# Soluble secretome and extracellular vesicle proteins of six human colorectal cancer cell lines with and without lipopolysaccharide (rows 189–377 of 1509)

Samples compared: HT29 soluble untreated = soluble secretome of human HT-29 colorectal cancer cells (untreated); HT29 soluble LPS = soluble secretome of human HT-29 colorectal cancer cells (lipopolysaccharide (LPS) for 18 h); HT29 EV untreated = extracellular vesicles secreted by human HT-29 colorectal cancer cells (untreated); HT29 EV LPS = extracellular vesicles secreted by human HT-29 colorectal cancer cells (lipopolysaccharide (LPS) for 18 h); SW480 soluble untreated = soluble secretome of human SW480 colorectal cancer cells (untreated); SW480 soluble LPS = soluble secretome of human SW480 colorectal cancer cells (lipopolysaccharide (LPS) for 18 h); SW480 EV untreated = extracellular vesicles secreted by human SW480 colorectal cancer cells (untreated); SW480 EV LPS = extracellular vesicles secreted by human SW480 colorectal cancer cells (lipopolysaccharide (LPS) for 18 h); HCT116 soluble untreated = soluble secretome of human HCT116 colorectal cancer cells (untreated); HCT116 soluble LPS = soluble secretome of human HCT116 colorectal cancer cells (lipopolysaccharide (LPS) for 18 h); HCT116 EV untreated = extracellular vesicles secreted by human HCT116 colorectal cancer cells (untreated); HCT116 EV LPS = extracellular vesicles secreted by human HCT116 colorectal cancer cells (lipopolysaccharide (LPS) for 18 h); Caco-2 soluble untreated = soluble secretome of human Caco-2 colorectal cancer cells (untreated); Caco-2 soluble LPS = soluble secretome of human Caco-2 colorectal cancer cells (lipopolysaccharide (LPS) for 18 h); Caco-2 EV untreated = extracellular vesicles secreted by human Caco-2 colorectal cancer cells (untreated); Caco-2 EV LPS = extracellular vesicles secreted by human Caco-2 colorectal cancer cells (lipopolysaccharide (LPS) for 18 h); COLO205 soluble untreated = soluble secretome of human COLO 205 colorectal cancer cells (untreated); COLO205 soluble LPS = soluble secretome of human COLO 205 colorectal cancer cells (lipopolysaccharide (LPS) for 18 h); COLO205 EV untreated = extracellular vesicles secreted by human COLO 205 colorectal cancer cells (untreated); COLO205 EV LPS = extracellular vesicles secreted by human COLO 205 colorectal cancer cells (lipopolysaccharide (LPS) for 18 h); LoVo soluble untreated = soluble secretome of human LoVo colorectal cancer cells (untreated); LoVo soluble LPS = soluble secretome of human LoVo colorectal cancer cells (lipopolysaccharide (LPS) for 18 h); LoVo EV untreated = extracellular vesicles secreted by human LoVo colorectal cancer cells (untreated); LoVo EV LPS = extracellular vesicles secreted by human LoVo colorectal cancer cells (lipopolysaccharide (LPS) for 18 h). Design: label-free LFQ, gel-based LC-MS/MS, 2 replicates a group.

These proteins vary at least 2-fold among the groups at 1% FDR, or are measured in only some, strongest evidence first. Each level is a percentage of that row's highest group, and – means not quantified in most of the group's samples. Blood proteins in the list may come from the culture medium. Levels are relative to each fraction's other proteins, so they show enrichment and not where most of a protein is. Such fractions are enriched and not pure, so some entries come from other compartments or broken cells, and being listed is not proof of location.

Gene name	Accession	HT29 soluble untreated	HT29 soluble LPS	HT29 EV untreated	HT29 EV LPS	SW480 soluble untreated	SW480 soluble LPS	SW480 EV untreated	SW480 EV LPS	HCT116 soluble untreated	HCT116 soluble LPS	HCT116 EV untreated	HCT116 EV LPS	Caco-2 soluble untreated	Caco-2 soluble LPS	Caco-2 EV untreated	Caco-2 EV LPS	COLO205 soluble untreated	COLO205 soluble LPS	COLO205 EV untreated	COLO205 EV LPS	LoVo soluble untreated	LoVo soluble LPS	LoVo EV untreated	LoVo EV LPS
ALDH1A1/ALDH1A2	P00352	29	31	14	16	–	–	–	–	–	–	–	–	29	27	14	9	77	100	33	23	4	5	1	<1
GOT2	P00505	26	26	1	1	38	36	1	2	20	18	–	–	25	27	–	–	44	23	<1	–	100	100	3	3
JAG1	P78504	16	13	<1	2	1	2	–	–	3	3	–	–	3	2	4	4	70	100	8	7	2	3	<1	–
FARP1	Q9Y4F1	2	2	60	88	1	1	81	45	<1	–	9	12	3	4	19	12	–	–	100	77	–	–	–	5
SIAE	Q9HAT2	6	6	7	–	1	2	–	–	7	7	–	–	100	89	–	8	5	6	–	–	23	28	9	3
SERPINA5	P05154	27	18	13	<1	–	–	–	–	8	9	–	–	9	8	3	–	62	100	16	13	<1	–	–	–
VPS4A	Q9UN37	–	–	5	9	–	–	7	5	–	–	9	10	–	–	100	78	–	<1	16	11	–	–	<1	–
SPON1	Q9HCB6	–	–	–	–	–	–	–	–	–	–	–	–	68	64	1	4	2	3	–	–	94	100	44	31
PCDH1	Q08174	55	50	26	20	6	7	1	–	6	9	–	5	5	4	–	5	96	100	48	42	19	20	9	13
CFH/CFHR1	P08603	27	18	6	2	–	–	–	–	–	–	–	–	–	–	2	–	62	100	4	1	<1	–	–	–
ANXA3	P12429	5	3	52	58	9	11	73	43	<1	<1	63	38	9	15	78	60	3	5	100	79	–	–	10	14
APEX1	P27695	41	32	5	7	34	40	4	8	48	46	11	2	48	43	–	2	36	44	4	–	100	75	11	9
PODXL	O00592	13	9	21	30	2	2	29	21	–	–	27	28	100	70	43	31	3	3	7	12	12	12	22	19
TGOLN2	O43493	4	4	11	19	2	2	11	–	1	–	4	5	9	6	76	100	4	11	21	30	3	–	10	10
CLU	P10909	4	2	7	1	100	100	83	80	43	42	49	48	35	34	13	14	20	29	18	16	5	4	5	5
PSMB5	P28074	56	53	15	11	78	75	8	36	85	100	22	23	59	54	5	1	86	72	4	2	59	38	8	6
ANXA7	P20073	–	–	59	100	<1	–	45	35	–	–	72	78	–	–	77	64	–	<1	81	62	–	–	27	47
ATP6V1B2	P21281	5	2	20	9	39	44	43	34	14	13	22	19	48	44	100	74	6	11	13	10	10	9	10	23
ADAM9	Q13443	10	6	8	14	7	8	10	19	15	22	28	28	22	15	86	73	40	71	65	100	–	7	4	2
PTPN23	Q9H3S7	–	<1	<1	1	<1	2	3	2	3	3	12	8	–	<1	100	59	–	–	1	<1	1	1	3	6
PLXNB2	O15031	26	19	61	99	11	11	98	75	12	13	52	50	40	34	72	64	21	25	77	100	4	5	11	20
DPP3	Q9NY33	100	85	61	35	56	53	20	30	40	40	7	5	94	77	29	20	69	57	21	15	25	23	12	3
CST3	P01034	31	24	5	5	74	100	<1	9	16	19	2	3	42	49	3	5	18	19	<1	<1	40	31	4	2
NRDC	O43847	46	21	8	13	34	26	9	8	100	64	17	17	–	11	9	10	9	15	4	<1	10	14	11	5
GNPDA1	P46926	43	42	9	3	94	84	18	14	59	69	9	9	88	64	15	7	35	39	2	3	100	98	–	3
CPOX	P36551	3	3	–	–	1	–	–	–	100	84	7	9	1	1	–	–	7	4	<1	–	6	7	–	–
FUCA2	Q9BTY2	1	2	–	–	36	36	2	9	18	18	–	<1	100	97	2	4	3	4	–	–	18	28	7	2
LMNA	P02545	89	100	73	37	57	55	28	40	79	77	25	34	50	47	4	2	98	94	30	28	80	66	45	34
CHMP5	Q9NZZ3	<1	–	11	10	–	–	5	8	<1	<1	4	6	<1	–	97	100	<1	–	21	47	–	–	4	9
NPTX2	P47972	–	–	–	–	100	68	–	12	–	–	–	–	–	–	–	–	–	–	–	–	<1	1	–	–
LRP1	Q07954	5	4	<1	<1	<1	<1	–	–	–	–	–	–	53	40	100	71	2	3	1	–	–	–	–	–
CTNNA1/CTNNA3	P35221	7	9	48	100	4	4	23	16	6	6	22	22	11	12	41	33	12	10	83	84	7	9	16	18
PPT1	P50897	97	94	21	25	24	24	6	6	21	19	2	3	71	64	–	–	78	100	22	12	24	30	11	10
RP2	O75695	5	5	55	65	2	4	54	39	1	–	21	17	10	9	52	35	4	3	100	67	7	9	35	45
GSN/DNAI7	P06396	100	87	52	26	26	24	9	14	9	9	3	2	75	56	10	15	42	46	12	13	9	7	10	10
DAG1	Q14118	54	47	12	7	50	42	9	12	100	97	22	17	62	54	2	4	70	74	12	9	18	16	3	–
LMNB1	P20700	74	81	24	16	49	41	8	10	42	38	3	13	100	98	3	2	72	74	6	7	52	49	17	11
SPARC	P09486	–	–	–	–	<1	2	–	–	78	100	11	8	1	–	–	–	–	–	–	–	–	–	–	–
ICAM1	P05362	5	7	39	31	10	16	100	70	–	–	–	–	87	76	88	64	3	4	54	70	–	–	–	3
CYFIP1	Q7L576	6	9	50	100	4	4	30	28	7	6	30	32	3	6	61	46	6	5	74	87	4	5	26	34
CALU	O43852	20	18	6	–	18	22	–	10	9	12	–	–	79	68	7	–	53	100	1	2	42	40	6	4
CC2D1B	Q5T0F9	–	–	–	–	–	–	–	–	–	–	2	<1	–	–	100	59	–	–	–	–	–	–	–	–
MYO1B	O43795	–	–	10	11	–	–	65	34	–	–	29	27	–	<1	100	74	–	–	22	16	–	–	1	6
GNA11	P29992	–	–	37	42	2	2	77	40	<1	–	35	83	–	5	100	64	2	–	52	48	–	–	17	24
RPL3/RPL3L	P39023	1	1	59	49	2	3	52	55	3	1	84	88	–	3	27	43	1	–	100	51	<1	2	69	70
SLC44A2	Q8IWA5	1	3	17	43	–	–	–	–	<1	–	44	38	–	–	49	19	1	2	71	100	–	–	9	10
TPP1	O14773	73	60	39	5	29	38	3	3	7	8	2	<1	99	100	6	11	63	65	4	2	26	30	11	<1
ALCAM	Q13740	35	30	13	8	–	3	–	<1	89	100	42	42	–	–	–	–	9	8	–	–	41	48	26	4
PDCD6	O75340	5	6	52	100	4	5	2	1	2	3	16	18	4	2	12	9	<1	1	2	2	11	6	61	50
GALM	Q96C23	22	17	5	10	15	16	8	9	6	6	–	–	100	75	30	28	15	15	3	3	12	12	2	3
TM9SF1	O15321	–	1	4	4	–	–	2	4	–	–	9	7	–	–	100	59	–	<1	5	9	–	–	3	4
PRSS8	Q16651	3	2	–	–	–	–	–	–	2	1	–	–	92	68	100	75	6	4	2	–	–	–	–	–
PACSIN3	Q9UKS6	–	–	5	–	–	1	42	37	–	–	8	17	2	–	100	65	–	–	3	3	<1	2	2	2
NECTIN2	Q92692	31	29	13	14	6	6	5	7	13	17	7	8	15	15	22	16	50	100	19	25	6	9	2	3
HNRNPM	P52272	6	7	14	27	3	3	13	2	8	9	15	17	20	14	54	100	7	5	37	36	10	7	12	18
STX3	Q13277	2	–	4	3	<1	–	14	19	–	–	4	4	2	<1	100	67	–	–	4	1	–	–	–	2
EPHB4/EPHA8	P54760	41	35	45	63	5	3	11	10	4	3	2	4	7	6	3	–	65	84	96	100	11	10	3	4
SLPI	P03973	5	7	–	–	23	19	–	–	–	1	–	–	97	89	–	–	71	100	–	–	–	–	–	–
EIF2A	Q9BY44	100	95	35	40	83	84	50	46	34	35	1	6	53	54	–	3	63	60	28	11	42	47	28	18
RRBP1	Q9P2E9	5	6	<1	<1	2	2	<1	<1	4	5	3	1	98	100	9	11	3	6	3	3	3	3	1	1
LTBP4	Q8N2S1	<1	<1	–	–	100	90	14	12	4	5	–	–	6	17	–	–	<1	–	–	–	60	56	27	17
RPS2	P15880	4	3	47	36	5	3	59	17	3	2	71	70	10	10	26	35	3	2	100	94	1	<1	94	55
CLSTN1	O94985	100	74	44	10	25	25	2	4	41	41	2	<1	26	24	1	<1	48	55	5	3	17	18	4	1
TOP1/TOP1MT	P11387	2	<1	6	5	1	<1	16	8	<1	<1	12	11	2	3	6	8	<1	<1	11	11	2	3	77	100
HNRNPAB	Q99729	70	61	13	9	51	50	14	17	58	49	5	6	35	41	4	4	95	76	12	12	97	100	17	20
AOC1	P19801	92	52	23	14	100	82	6	65	–	–	–	–	61	60	–	2	72	62	14	7	2	1	–	–
HDGF	P51858	51	76	3	6	38	39	3	–	30	29	–	2	61	64	–	–	95	100	2	–	65	68	6	3
CES1/CES1P1	P23141	–	–	–	–	–	–	–	–	–	–	–	–	100	74	2	4	<1	–	–	–	–	–	–	–
TAX1BP1	Q86VP1	–	–	<1	<1	–	–	1	2	–	–	2	1	–	–	3	2	–	–	–	–	–	–	53	100
RPS12	P25398	70	65	28	36	66	58	5	13	57	69	25	42	47	54	16	2	85	100	10	13	77	54	17	34
CTNNB1	P35222	5	7	46	66	8	8	55	44	9	9	63	56	7	8	45	44	8	8	76	100	12	13	46	60
NCKAP1/NCKAP1L	Q9Y2A7	12	8	50	100	3	3	26	16	6	6	23	26	3	2	29	27	6	3	69	49	–	–	24	33
PTK7	Q13308	48	41	18	11	43	42	12	14	55	52	12	10	26	24	5	7	97	100	17	14	5	5	2	3
PRKCSH	P14314	6	5	3	<1	14	14	2	2	12	12	<1	<1	100	92	5	7	11	12	<1	<1	24	23	5	3
ILF3	Q12906	31	44	29	10	45	38	27	22	53	53	27	28	100	92	2	3	53	50	24	35	76	90	61	51
SDF4	Q9BRK5	16	15	8	4	42	40	6	7	53	60	7	5	100	87	6	7	13	20	3	1	45	51	13	3
MYO6	Q9UM54	4	6	22	42	–	–	4	1	<1	<1	9	12	–	–	39	30	5	2	100	73	–	–	2	8
RPL4	P36578	<1	–	42	42	2	2	100	53	1	2	54	56	4	6	6	16	<1	<1	96	84	–	<1	71	38
VPS37B	Q9H9H4	3	3	13	20	–	–	8	15	4	4	16	18	–	–	39	28	5	6	100	99	3	3	22	31
POFUT1	Q9H488	3	3	–	–	2	2	–	–	4	5	–	–	100	85	–	1	3	3	–	–	–	2	–	–
PEX5	P50542	–	–	<1	<1	–	–	3	4	–	–	5	7	–	–	100	79	–	–	–	–	–	–	–	–
MAN2B1	O00754	8	8	4	–	5	5	–	–	2	3	–	–	79	100	–	–	5	6	–	–	3	7	5	–
CPD	O75976	2	6	4	16	–	–	2	–	1	1	3	1	15	13	100	94	1	2	39	65	–	–	1	8
MAT2A	P31153	58	61	26	23	61	58	31	33	44	43	16	14	26	26	5	4	59	59	28	24	93	100	28	21
YBX1	P67809	12	11	7	5	18	15	11	5	49	42	5	10	17	28	2	1	36	29	5	7	56	55	100	57
COLGALT1	Q8NBJ5	2	2	4	–	8	7	3	4	25	32	17	14	100	97	13	13	4	5	6	5	5	6	7	5
SERPINF1	P36955	3	–	–	–	100	100	–	39	5	4	–	–	15	16	–	–	–	–	–	–	<1	<1	1	1
PFKP	Q01813	20	20	38	68	8	8	21	18	26	22	100	82	9	9	23	18	11	3	43	24	8	6	47	54
CD151	P48509	4	4	71	100	2	2	17	13	2	1	48	46	–	–	11	8	–	<1	19	20	2	2	10	39
LARS1	Q9P2J5	28	29	42	72	22	20	53	40	25	18	60	54	3	3	10	17	36	21	96	83	16	20	84	100
ST6GAL1	P15907	<1	<1	–	–	–	–	–	–	<1	–	–	–	100	72	2	1	<1	<1	–	–	–	2	<1	–
G6PD	P11413	84	100	82	100	24	27	22	23	44	46	25	23	14	10	11	3	47	54	47	42	8	8	4	3
NPNT	Q6UXI9	25	20	7	7	17	18	5	2	4	6	5	7	39	51	22	25	27	29	80	82	100	41	46	66
TCEA1	P23193	35	44	4	4	19	16	2	–	35	30	12	3	26	26	–	–	100	100	28	23	44	46	16	10
HMGB1/HMGB1P1	P09429	45	71	12	5	77	93	11	8	53	49	10	4	16	63	1	–	32	65	3	<1	95	100	9	2
TAGLN2/TAGLN3	P37802	79	73	43	52	18	17	5	5	15	15	3	6	29	23	5	9	23	27	4	5	100	75	38	23
PLCB3	Q01970	6	14	19	42	5	2	12	3	4	6	27	24	5	5	100	72	9	4	19	7	1	<1	3	–
SDC4	P31431	100	98	33	32	40	58	8	22	16	22	34	27	28	18	42	53	61	88	54	32	1	3	10	14
FLOT2	Q14254	–	–	18	38	–	–	21	17	2	1	26	25	6	1	95	74	2	6	90	100	–	–	22	27
PLIN3	O60664	4	6	3	–	10	8	–	5	100	91	25	32	76	64	15	13	2	1	–	–	12	15	4	2
ANXA13	P27216	–	–	23	36	–	–	–	–	–	–	–	–	–	<1	100	57	–	–	1	<1	–	–	–	–
KTN1	Q86UP2	68	54	8	12	46	45	7	6	37	32	3	2	48	51	–	–	44	57	2	–	95	100	30	12
MINK1	Q8N4C8	1	3	17	33	–	–	17	13	–	–	20	22	–	–	23	20	2	2	71	100	–	–	9	19
HPRT1	P00492	23	26	13	4	100	94	4	22	50	32	<1	22	31	30	3	3	47	43	<1	3	23	23	2	2
RBMX	P38159	89	45	3	6	64	72	2	5	98	100	7	11	36	92	22	–	83	71	1	1	95	69	3	3
PEPD	P12955	17	14	6	9	42	42	8	11	16	13	–	–	100	90	13	15	21	26	4	–	27	38	<1	4
RAB35/RAB30/RAB37	Q15286	3	2	100	89	5	5	27	9	1	1	28	34	–	–	29	33	–	1	8	11	1	–	36	40
GLUD1	P00367	22	21	7	10	12	11	<1	6	9	8	–	–	91	100	4	–	15	20	–	–	18	15	7	–
PAM	P19021	71	44	19	2	100	90	6	12	78	86	7	4	21	14	–	–	64	58	1	2	13	11	10	1
IGF2R	P11717	18	15	15	14	35	36	69	48	22	23	21	18	68	63	90	100	5	7	11	8	28	34	57	88
COL18A1	P39060	12	7	13	4	97	100	81	58	5	4	48	61	4	4	6	12	8	10	18	15	1	3	–	–
CD63	P08962	9	6	56	73	7	3	20	24	2	3	14	11	2	2	100	69	2	3	53	66	–	–	11	10
SEMA4B	Q9NPR2	75	57	21	4	1	2	–	–	15	16	–	–	4	2	–	–	100	92	9	2	13	14	5	–
LFNG	Q8NES3	61	100	7	12	<1	1	1	2	<1	2	–	–	–	–	–	–	26	30	8	11	<1	–	–	–
PYGL	P06737	26	27	20	4	64	57	55	34	100	81	16	14	92	83	17	18	13	5	2	3	12	17	5	2
CXADR	P78310	–	–	26	25	3	–	82	55	–	–	18	14	–	–	100	59	1	3	14	26	–	–	14	19
THSD4	Q6ZMP0	–	–	–	3	–	–	–	–	2	1	8	5	–	–	–	–	5	12	63	100	7	9	13	17
PSMB1	P20618	60	54	8	3	79	91	<1	7	64	64	2	49	38	50	2	<1	86	100	2	3	52	11	1	3
CHID1	Q9BWS9	16	13	4	5	47	55	10	10	39	38	11	14	48	51	–	–	100	95	15	10	14	15	4	5
DLG1	Q12959	2	2	15	14	4	6	100	46	3	2	9	9	5	5	9	7	2	2	26	24	1	2	4	4
RPA1	P27694	14	21	23	–	21	29	27	19	31	45	31	16	43	46	10	7	16	16	18	3	38	34	100	75
HSPG2	P98160	100	86	32	37	9	10	16	12	6	7	21	25	15	12	69	58	53	71	55	47	4	3	11	10
BAIAP2L1	Q9UHR4	2	3	36	53	<1	–	6	7	<1	–	3	2	2	2	16	9	2	–	100	63	4	2	23	45
DSP	P15924	15	16	34	58	20	16	53	91	4	4	28	27	18	17	98	100	5	4	42	48	10	17	40	47
PRSS22	Q9GZN4	29	28	4	3	4	4	–	–	2	3	–	–	100	83	5	5	57	75	13	12	4	5	2	4
G3BP1	Q13283	40	51	8	5	90	70	15	14	91	100	9	18	45	48	–	–	51	63	3	3	42	37	23	7
LAMP1	P11279	7	3	8	42	3	4	17	12	4	5	19	18	12	9	100	83	3	3	26	22	–	4	11	17
QSOX1	O00391	59	46	29	11	96	100	16	30	29	31	7	6	2	3	–	–	53	47	10	8	14	13	6	5
NRCAM	Q92823	–	–	–	–	–	–	–	–	–	–	–	–	100	91	–	3	–	–	–	–	2	2	–	–
SCRIB	Q14160	–	–	45	65	–	–	42	19	–	–	2	4	–	–	–	–	2	–	84	100	–	–	1	3
BLVRA	P53004	2	–	33	–	89	100	66	35	67	53	33	26	–	–	–	–	4	7	–	–	37	44	18	12
NME2	P22392	58	38	19	24	62	78	1	24	88	100	42	50	23	34	4	4	73	80	5	5	64	27	12	5
SERPINB9	P50453	11	15	9	5	18	12	8	15	98	100	16	21	–	–	–	–	1	2	–	–	61	45	6	3
IGFBP3	P17936	2	–	11	–	100	97	39	52	<1	–	–	–	–	–	–	–	–	–	–	–	–	–	–	–
ASAH1	Q13510	17	20	8	–	17	13	–	4	2	2	–	–	100	81	8	–	20	33	2	–	15	20	2	–
EXT1/EXTL1	Q16394	36	31	12	5	3	4	–	–	3	4	–	–	3	–	–	–	100	67	2	–	8	8	3	–
NSFL1C	Q9UNZ2	37	38	6	–	52	49	–	3	62	70	6	11	55	51	–	–	98	100	3	–	51	45	4	–
NRP1	O14786	9	4	6	–	100	95	13	23	1	–	–	–	6	10	–	–	4	2	–	–	5	5	4	3
SLC16A1	P53985	–	–	32	29	2	3	98	100	–	–	39	32	–	–	25	21	–	–	55	65	–	–	46	43
PTPRA	P18433	<1	–	16	41	1	1	84	42	–	–	32	33	–	–	45	28	1	–	95	100	–	–	10	13
SRC	P12931	6	5	24	44	–	–	1	–	7	–	4	4	4	4	22	17	4	4	100	87	–	–	1	6
QPCT	Q16769	64	38	3	1	90	100	3	7	–	–	–	–	1	2	–	–	69	68	4	2	1	–	–	–
HARS1	P12081	42	49	20	12	90	100	27	39	72	69	11	8	36	33	6	1	43	49	8	8	94	92	30	26
ATRN	O75882	10	4	–	–	75	60	7	8	14	14	4	3	100	71	25	16	7	7	–	–	7	8	5	–
GLG1	Q92896	39	34	20	45	12	11	6	8	43	37	34	31	100	94	91	99	24	29	76	97	20	19	15	14
PEBP1	P30086	47	53	11	10	38	44	5	16	62	66	5	16	33	43	6	4	95	100	3	5	76	38	8	8
HNRNPU	Q00839	4	9	29	34	6	6	64	32	13	12	60	61	25	28	51	95	11	10	100	92	5	7	68	78
RALA	P11233	6	6	100	89	7	8	13	39	1	1	24	30	5	6	12	17	4	4	36	–	–	6	15	21
DNAJA2	O60884	3	–	6	21	5	3	22	16	3	3	18	30	3	7	77	45	3	3	46	100	6	5	13	13
ADGRG6	Q86SQ4	13	10	4	–	–	–	–	–	62	67	8	6	100	83	41	37	15	18	2	–	–	–	–	–
ERP29	P30040	16	15	6	7	8	5	–	–	18	23	4	3	100	74	4	8	18	20	2	–	13	14	4	3
TXNDC5	Q8NBS9	26	18	13	7	18	17	8	10	70	72	12	9	100	94	11	7	23	30	5	3	52	59	18	13
PA2G4	Q9UQ80	29	31	11	8	57	56	18	21	52	52	11	11	15	13	8	5	36	38	9	5	92	100	33	24
PSMA6	P60900	71	69	24	18	100	74	9	30	66	72	18	18	54	43	3	2	89	63	14	9	55	63	10	11
PDGFA	P04085	4	2	–	–	100	91	6	35	5	5	–	5	3	4	–	–	8	7	–	1	<1	1	–	2
PSAT1	Q9Y617	59	48	21	10	92	76	28	29	81	81	17	16	10	3	–	–	97	75	27	20	98	100	22	17
STC2	O76061	3	–	4	–	76	100	9	11	21	24	2	<1	29	20	<1	<1	<1	<1	–	–	11	13	1	<1
CA12	O43570	62	53	16	13	–	–	–	–	<1	–	–	–	–	–	–	–	61	100	14	7	5	5	–	–
CKMT1A	P12532	6	5	–	–	3	3	–	–	7	6	–	–	–	–	–	–	4	2	<1	–	95	100	17	20
LRG1	P02750	44	41	6	2	–	<1	–	–	–	–	–	–	<1	<1	10	–	59	100	2	2	–	–	–	–
CPE	P16870	–	–	–	–	–	–	–	–	88	100	15	13	14	9	–	–	–	–	–	–	2	5	<1	–
PNP	P00491	100	89	21	14	58	45	10	4	91	97	17	10	53	44	2	2	41	58	5	10	89	90	4	7
PLSCR1	O15162	–	–	24	32	–	–	6	11	1	–	13	12	–	2	35	22	3	4	100	53	–	2	52	61
NOTUM	Q6P988	–	–	12	–	94	100	22	24	–	<1	–	–	–	–	–	–	–	–	–	–	–	–	–	–
DPEP1	P16444	–	–	2	1	–	–	–	–	–	–	–	–	3	2	100	60	–	<1	14	16	–	–	–	–
MAN2A1	Q16706	22	14	2	6	29	29	–	7	24	21	–	–	100	97	20	31	14	11	4	–	24	28	19	8
CTSC	P53634	47	66	8	7	17	19	–	2	4	3	–	2	96	100	6	4	71	62	6	2	11	10	3	–
DDB1	Q16531	100	84	41	25	94	80	35	37	96	91	20	15	77	71	25	27	40	27	9	4	66	75	29	23
LAMB3	Q13751	11	12	4	8	79	77	29	31	7	6	12	9	100	85	42	35	16	24	21	24	56	69	78	100
MANF	P55145	19	13	4	1	17	19	–	–	37	38	–	20	98	100	–	–	38	44	–	–	24	14	–	–
TALDO1	P37837	93	85	21	21	42	43	17	13	20	18	7	5	34	32	7	8	91	100	21	4	37	36	10	10
SLC11A2	P49281	–	–	–	–	–	–	–	–	–	–	–	–	–	<1	100	41	–	–	2	4	–	–	–	–
RDX	P35241	5	4	10	8	11	11	28	26	13	13	15	17	43	31	100	71	4	3	9	11	13	12	7	3
PSMB4	P28070	48	46	17	16	93	91	4	47	61	52	4	55	48	54	9	6	88	100	17	11	33	35	8	8
PDIA3	P30101	25	27	14	12	11	11	4	4	22	20	4	2	95	100	8	10	25	23	5	4	30	31	13	10
SLC16A3	O15427	–	–	24	19	2	2	82	65	–	1	86	100	–	–	3	–	–	–	20	11	–	–	4	4
ALDH3B1/ALDH3B2	P43353	–	–	2	1	–	–	2	<1	–	–	–	–	–	–	100	57	–	–	–	–	–	–	–	–
PDZK1/PDZK1P1	Q5T2W1	–	–	–	–	–	–	–	–	–	–	–	–	6	3	100	47	<1	1	<1	<1	–	–	–	–
ARVCF	O00192	–	–	21	57	–	–	–	–	–	–	3	2	–	–	–	–	–	–	99	100	–	–	–	–
CST5	P28325	<1	–	–	–	100	96	2	7	–	–	–	–	–	–	–	–	–	–	–	–	–	–	–	–
CFL1	P23528	88	82	77	89	71	82	3	31	57	61	52	50	39	45	35	20	80	61	18	19	100	69	42	30
PLBD1	Q6P4A8	–	–	–	–	–	–	–	–	–	–	–	–	–	1	–	–	5	7	–	–	98	100	64	42
ABCC2	Q92887	–	–	–	–	–	–	–	–	–	–	2	1	–	–	100	73	–	–	–	–	–	–	–	–
CST6	Q15828	4	2	<1	–	20	17	<1	2	100	99	6	10	–	–	–	–	–	–	–	–	11	15	–	–
EEF1A2	Q05639	12	5	16	19	40	28	28	17	100	98	59	77	–	–	–	–	–	2	–	–	–	–	–	–
IGFBP7	Q16270	1	–	–	–	80	100	1	2	–	–	–	–	7	5	–	–	<1	2	–	–	8	10	–	–
PFN1	P07737	81	58	23	26	100	83	12	15	84	84	22	35	24	16	5	3	60	69	2	7	72	49	17	11
B4GALT5/B4GALT6	O43286	52	39	3	5	20	18	–	–	33	35	8	12	91	100	20	–	51	58	22	13	35	39	28	13
ROBO1	Q9Y6N7	–	–	–	–	2	1	–	–	–	–	–	–	1	2	–	–	87	100	1	–	–	–	–	–